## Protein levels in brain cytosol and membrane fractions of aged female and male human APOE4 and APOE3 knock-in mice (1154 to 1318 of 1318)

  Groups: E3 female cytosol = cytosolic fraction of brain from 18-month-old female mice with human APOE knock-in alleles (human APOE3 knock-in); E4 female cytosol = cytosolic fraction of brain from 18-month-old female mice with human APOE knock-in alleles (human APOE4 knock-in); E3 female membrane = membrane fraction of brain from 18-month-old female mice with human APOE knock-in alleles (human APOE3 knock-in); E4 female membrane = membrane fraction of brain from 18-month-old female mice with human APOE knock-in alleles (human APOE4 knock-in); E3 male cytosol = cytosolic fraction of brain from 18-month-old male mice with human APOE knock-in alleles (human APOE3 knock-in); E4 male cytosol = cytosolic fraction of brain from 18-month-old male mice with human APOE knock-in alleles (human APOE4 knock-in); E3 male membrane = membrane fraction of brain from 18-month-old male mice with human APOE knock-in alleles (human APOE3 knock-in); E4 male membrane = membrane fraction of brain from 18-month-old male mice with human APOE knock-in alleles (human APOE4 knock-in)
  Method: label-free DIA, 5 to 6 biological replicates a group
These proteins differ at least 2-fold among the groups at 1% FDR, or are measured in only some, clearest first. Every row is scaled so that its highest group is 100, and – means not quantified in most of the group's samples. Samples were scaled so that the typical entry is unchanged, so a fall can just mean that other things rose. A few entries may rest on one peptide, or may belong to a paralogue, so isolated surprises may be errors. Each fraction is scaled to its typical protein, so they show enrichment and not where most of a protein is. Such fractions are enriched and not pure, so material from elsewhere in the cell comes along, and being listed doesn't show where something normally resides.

symbol,protein,E3 female cytosol,E4 female cytosol,E3 female membrane,E4 female membrane,E3 male cytosol,E4 male cytosol,E3 male membrane,E4 male membrane
Rab1a,Ras-related protein Rab-1A,38,40,100,94,30,31,55,52
Tiam2,Rho guanine nucleotide exchange factor TIAM2,100,90,34,32,75,71,63,71
Snrpd3,Small nuclear ribonucleoprotein Sm D3,43,42,91,100,44,43,72,84
Tubb4b,Tubulin beta-4B chain,43,45,40,43,100,90,40,41
Usp9x,Ubiquitin carboxyl-terminal hydrolase 9X,100,92,72,74,99,88,43,43
Ywhah,14-3-3 protein eta,100,89,30,30,74,90,46,49
Tln1,Talin-1,45,100,22,22,20,18,11,11
Fahd1,"Oxaloacetate tautomerase FAHD1, mitochondrial",45,48,100,93,83,79,66,74
Clpp,"ATP-dependent Clp protease proteolytic subunit, mitochondrial",46,42,100,98,63,66,99,92
Sf1,Splicing factor 1,79,76,45,40,93,100,66,63
Dnm3,Dynamin-3,94,100,69,70,53,49,97,99
Snap91,Clathrin coat assembly protein AP180,100,89,57,54,68,58,41,38
Cct4,T-complex protein 1 subunit delta,98,100,48,50,70,63,50,49
Rpl3,Large ribosomal subunit protein uL3,48,66,55,50,89,100,44,45
Csrp1,Cysteine and glycine-rich protein 1,94,89,43,44,98,100,70,83
Sars2,"Serine--tRNA ligase, mitochondrial",51,49,94,100,54,59,77,75
Sez6l2,Seizure 6-like protein 2,26,29,96,100,29,31,48,47
Rplp0,Large ribosomal subunit protein uL10,79,98,100,97,76,75,51,48
Necap1,Adaptin ear-binding coat-associated protein 1,36,25,70,68,100,99,39,40
Plch2,"1-phosphatidylinositol 4,5-bisphosphate phosphodiesterase eta-2",31,30,75,73,94,100,39,39
Cdc42bpb,Serine/threonine-protein kinase MRCK beta,100,66,64,63,34,36,90,89
Hspa2,Heat shock-related 70 kDa protein 2,43,43,86,88,100,99,81,87
Rab3gap1,Rab3 GTPase-activating protein catalytic subunit,54,59,28,28,53,50,92,100
Ech1,"Delta(3,5)-Delta(2,4)-dienoyl-CoA isomerase, mitochondrial",57,54,99,100,50,41,70,73
Clptm1,Putative lipid scramblase CLPTM1,28,27,58,61,98,100,76,78
Tagln3,Transgelin-3,100,93,49,45,61,57,82,85
Arfgap1,ADP-ribosylation factor GTPase-activating protein 1,61,56,54,54,37,47,98,100
Tppp,Tubulin polymerization-promoting protein,68,73,44,43,75,100,79,83
Ap2a2,AP-2 complex subunit alpha-2,80,79,99,100,53,48,51,52
Tecpr1,Tectonin beta-propeller repeat-containing protein 1,51,49,50,51,61,56,100,99
C1qc,Complement C1q subcomponent subunit C,82,100,51,53,82,84,46,49
Tubb2a,Tubulin beta-2A chain,98,100,49,46,80,79,44,48
Rundc3a,RUN domain-containing protein 3A,31,38,64,67,72,67,100,95
Hacd3,Very-long-chain (3R)-3-hydroxyacyl-CoA dehydratase 3,74,82,30,42,33,41,100,76
Upf1,Regulator of nonsense transcripts 1,45,48,54,51,100,99,34,36
Rpl8,Large ribosomal subunit protein uL2,39,38,35,35,100,99,53,53
Copg2,Coatomer subunit gamma-2,61,60,34,33,99,100,65,64
Ubr4,E3 ubiquitin-protein ligase UBR4,63,68,45,46,100,93,48,47
Epb41l3,Band 4.1-like protein 3,51,48,100,95,48,47,61,60
Nfs1,Cysteine desulfurase,30,37,100,99,43,44,48,51
Dazap1,DAZ-associated protein 1,54,67,100,87,47,47,50,51
Dip2b,Disco-interacting protein 2 homolog B,58,49,44,42,99,100,49,47
Cdk5,Cyclin-dependent kinase 5,100,97,43,40,95,93,37,38
Ptpn23,Tyrosine-protein phosphatase non-receptor type 23,86,100,24,25,96,95,55,53
Septin9,Septin-9,87,78,100,99,40,41,86,89
Skp1,S-phase kinase-associated protein 1,54,48,43,46,52,100,62,69
Septin5,Septin-5,54,51,85,84,53,47,93,100
Coro1b,Coronin-1B,73,67,49,49,96,100,65,72
Mtdh,Protein LYRIC,46,79,65,63,34,45,93,100
Slc27a1,Long-chain fatty acid transport protein 1,49,57,82,79,48,46,92,100
Txn2,"Thioredoxin, mitochondrial",100,95,89,75,68,41,51,50
Gcat,"2-amino-3-ketobutyrate coenzyme A ligase, mitochondrial",59,65,90,100,58,57,47,49
Cpe,Carboxypeptidase E,100,80,86,85,54,54,47,47
Hhatl,Protein-cysteine N-palmitoyltransferase HHAT-like protein,42,48,100,75,32,35,90,89
Nme3,Nucleoside diphosphate kinase 3,27,24,21,21,86,100,45,43
Rpl24,Large ribosomal subunit protein eL24,71,100,48,43,91,86,46,48
Prxl2b,Prostamide/prostaglandin F synthase,97,100,48,50,71,63,72,73
Arpc5l,Actin-related protein 2/3 complex subunit 5-like protein,100,85,88,87,51,45,51,50
Agap2,"Arf-GAP with GTPase, ANK repeat and PH domain-containing protein 2",36,37,97,100,55,51,84,86
Znf207,BUB3-interacting and GLEBS motif-containing protein ZNF207,39,40,79,68,70,85,97,100
Mdh2,"Malate dehydrogenase, mitochondrial",77,70,100,99,49,41,52,54
Rps2,Small ribosomal subunit protein uS5,66,70,54,58,100,96,43,44
Acot9,"Acyl-coenzyme A thioesterase 9, mitochondrial",48,30,100,97,85,78,35,37
Eps15,Epidermal growth factor receptor substrate 15,97,100,52,56,48,46,49,45
Stx6,Syntaxin-6,38,47,58,61,42,41,100,93
Cltb,Clathrin light chain B,61,63,34,36,73,63,84,100
Vgf,Neurosecretory protein VGF,55,57,79,77,42,49,100,94
Tecr,Very-long-chain enoyl-CoA reductase,39,40,62,55,58,52,100,91
Mapk8ip3,C-Jun-amino-terminal kinase-interacting protein 3,66,59,85,93,53,48,98,100
Prrc2a,Protein PRRC2A,73,76,42,41,100,96,55,52
Hapln2,Hyaluronan and proteoglycan link protein 2,60,69,48,58,100,80,68,71
Ddx39b,Spliceosome RNA helicase Ddx39b,100,98,72,84,87,85,47,45
Nckap1,Nck-associated protein 1,66,66,93,100,48,46,76,79
Gnal,Guanine nucleotide-binding protein G(olf) subunit alpha,28,20,87,80,73,64,93,100
Alyref,THO complex subunit 4,48,69,90,89,98,100,78,77
Dgkz,Diacylglycerol kinase zeta,100,87,38,42,86,96,81,86
Hspa1l,Heat shock 70 kDa protein 1-like,19,61,64,62,98,90,100,98
Cttn,Src substrate cortactin,81,80,67,69,54,48,96,100
Prpf19,Pre-mRNA-processing factor 19,47,57,88,83,68,57,89,100
Pmpca,Mitochondrial-processing peptidase subunit alpha,52,52,100,99,41,41,59,59
Vcan,Versican core protein,70,68,38,40,100,82,32,36
Necab2,N-terminal EF-hand calcium-binding protein 2,84,80,49,54,92,100,52,54
Nucb1,Nucleobindin-1,60,61,96,100,77,71,53,47
Trap1,"Heat shock protein 75 kDa, mitochondrial",37,54,62,62,86,78,100,95
Actr2,Actin-related protein 2,100,83,43,44,83,77,56,59
Pacs1,Phosphofurin acidic cluster sorting protein 1,90,91,50,50,61,57,99,100
Ppp1r9b,Neurabin-2,54,66,96,96,46,46,95,100
Akr1b8,Aldose reductase-related protein 2,77,67,65,68,100,86,49,50
Sh3glb1,Endophilin-B1,35,32,55,65,71,55,100,100
Rpn1,Dolichyl-diphosphooligosaccharide--protein glycosyltransferase subunit 1,29,53,100,100,58,56,99,97
Stk39,STE20/SPS1-related proline-alanine-rich protein kinase,100,94,27,31,56,60,30,29
Serbp1,SERPINE1 mRNA-binding protein 1,69,68,62,61,72,100,50,44
Eif1b,Eukaryotic translation initiation factor 1b,90,100,67,66,33,54,54,48
Pdpk1,3-phosphoinositide-dependent protein kinase 1,49,40,66,64,100,86,48,51
Dync1li2,Cytoplasmic dynein 1 light intermediate chain 2,89,100,72,68,44,47,79,80
Wasf3,Actin-binding protein WASF3,58,46,100,98,41,38,69,70
Cse1l,Exportin-2,30,21,18,26,58,55,100,89
Eml2,Echinoderm microtubule-associated protein-like 2,66,72,44,45,100,89,50,52
Dclk2,Serine/threonine-protein kinase DCLK2,65,70,100,93,48,45,67,69
Erlin2,Erlin-2,53,85,87,92,45,48,100,97
Clta,Clathrin light chain A,71,51,41,45,54,57,88,100
Oat,"Ornithine aminotransferase, mitochondrial",95,96,65,68,98,100,50,49
Skic8,Superkiller complex protein 8,92,84,38,45,62,61,100,92
Atxn10,Ataxin-10,100,81,35,37,96,97,56,52
Snx1,Sorting nexin-1,70,59,50,51,100,98,57,61
Dgkb,Diacylglycerol kinase beta,43,62,64,64,100,97,67,72
Hmgcl,"Hydroxymethylglutaryl-CoA lyase, mitochondrial",47,54,98,100,55,59,45,47
Kcmf1,E3 ubiquitin-protein ligase KCMF1,100,84,68,49,59,60,51,46
Ckm,Creatine kinase M-type,100,26,69,71,40,48,18,19
Nln,"Neurolysin, mitochondrial",88,100,55,55,72,67,46,45
Pcbp3,Poly(rC)-binding protein 3,76,89,48,54,99,100,48,46
Septin11,Septin-11,50,44,98,100,35,36,81,86
Nova1,RNA-binding protein Nova-1,35,38,94,100,60,58,43,35
Gak,Cyclin-G-associated kinase,70,66,52,48,90,85,100,98
Acan,Aggrecan core protein,71,87,95,88,100,86,45,46
Apex1,DNA repair nuclease/redox regulator APEX1,94,98,69,71,93,100,51,48
Tpd52,Tumor protein D52,71,64,50,49,100,94,78,75
Aldh1b1,"Aldehyde dehydrogenase X, mitochondrial",66,85,38,37,100,94,40,39
Lrp1,Prolow-density lipoprotein receptor-related protein 1,48,57,77,76,57,55,98,100
Atp6v1f,V-type proton ATPase subunit F,45,46,73,78,59,54,100,93
Srgap2,SLIT-ROBO Rho GTPase-activating protein 2,53,42,97,100,41,43,76,78
Clic4,Chloride intracellular channel protein 4,58,60,53,49,93,83,100,94
Rab1b,Ras-related protein Rab-1B,36,31,69,64,100,95,41,43
Myo5a,Unconventional myosin-Va,71,73,100,99,49,53,81,82
Dync1i2,Cytoplasmic dynein 1 intermediate chain 2,71,61,71,66,45,72,100,97
Rdx,Radixin,56,98,99,100,29,32,54,56
Vps51,Vacuolar protein sorting-associated protein 51 homolog,90,77,47,50,69,63,100,97
Bag4,BAG family molecular chaperone regulator 4,91,85,51,48,88,96,100,95
Rab6a,Ras-related protein Rab-6A,100,97,43,44,60,78,57,62
Ptgds,Prostaglandin-H2 D-isomerase,59,49,35,36,57,100,36,34
Exoc4,Exocyst complex component 4,42,45,100,95,56,58,64,68
Amer2,APC membrane recruitment protein 2,81,84,95,100,46,53,85,90
Ppp1cc,Serine/threonine-protein phosphatase PP1-gamma catalytic subunit,78,95,45,59,55,71,100,90
Calm1,Calmodulin-1,45,32,39,37,41,100,45,48
Atat1,Alpha-tubulin N-acetyltransferase 1,49,45,100,83,88,90,93,99
Hnrnph1,Heterogeneous nuclear ribonucleoprotein H,46,51,72,70,58,65,95,100
Pa2g4,Proliferation-associated protein 2G4,65,69,47,45,100,94,67,68
Serpinh1,Serpin H1,38,35,91,86,83,87,100,88
Appl2,DCC-interacting protein 13-beta,86,85,35,50,88,100,85,89
Scyl1,N-terminal kinase-like protein,52,31,32,27,83,69,100,80
Abr,Active breakpoint cluster region-related protein,46,43,98,100,52,52,41,39
Ubap2l,Ubiquitin-associated protein 2-like,79,100,51,50,73,72,41,42
Eif3f,Eukaryotic translation initiation factor 3 subunit F,93,100,89,93,66,65,46,42
Acss1,"Acetyl-coenzyme A synthetase 2-like, mitochondrial",100,62,39,31,56,62,70,71
Mark1,Serine/threonine-protein kinase MARK1,81,94,45,45,99,100,62,76
Ryr2,Ryanodine receptor 2,55,47,76,77,72,74,97,100
Acaa2,"3-ketoacyl-CoA thiolase, mitochondrial",80,100,51,51,75,82,49,50
Clu,Clusterin,53,60,100,93,38,38,74,66
Ppp1r21,Protein phosphatase 1 regulatory subunit 21,52,59,60,60,44,50,100,98
Wdr48,WD repeat-containing protein 48,67,64,52,49,49,46,100,100
Hook3,Protein Hook homolog 3,76,75,49,54,88,100,43,37
Zfyve1,Zinc finger FYVE domain-containing protein 1,67,43,48,53,58,49,92,100
App,Amyloid-beta precursor protein,43,48,49,50,55,62,100,86
Rps17,Small ribosomal subunit protein eS17,91,72,57,55,81,100,42,43
Acad9,"Complex I assembly factor ACAD9, mitochondrial",38,58,68,68,100,99,95,100
Apod,Apolipoprotein D,88,99,99,100,67,48,82,94
Nap1l4,Nucleosome assembly protein 1-like 4,84,100,52,52,63,65,40,39
Camsap3,Calmodulin-regulated spectrin-associated protein 3,43,48,81,68,50,47,100,99
Acadsb,"Short/branched chain specific acyl-CoA dehydrogenase, mitochondrial",99,100,88,63,43,44,40,46
Llgl1,Lethal(2) giant larvae protein homolog 1,79,58,47,48,86,77,93,100
Ppp1cb,Serine/threonine-protein phosphatase PP1-beta catalytic subunit,48,51,58,59,100,95,74,76
Nova2,RNA-binding protein Nova-2,91,100,62,39,73,83,93,91
C1qb,Complement C1q subcomponent subunit B,62,100,50,48,78,87,44,48
Cope,Coatomer subunit epsilon,100,99,49,54,55,67,91,84
Aplp1,Amyloid beta precursor like protein 1,74,66,100,100,56,54,47,44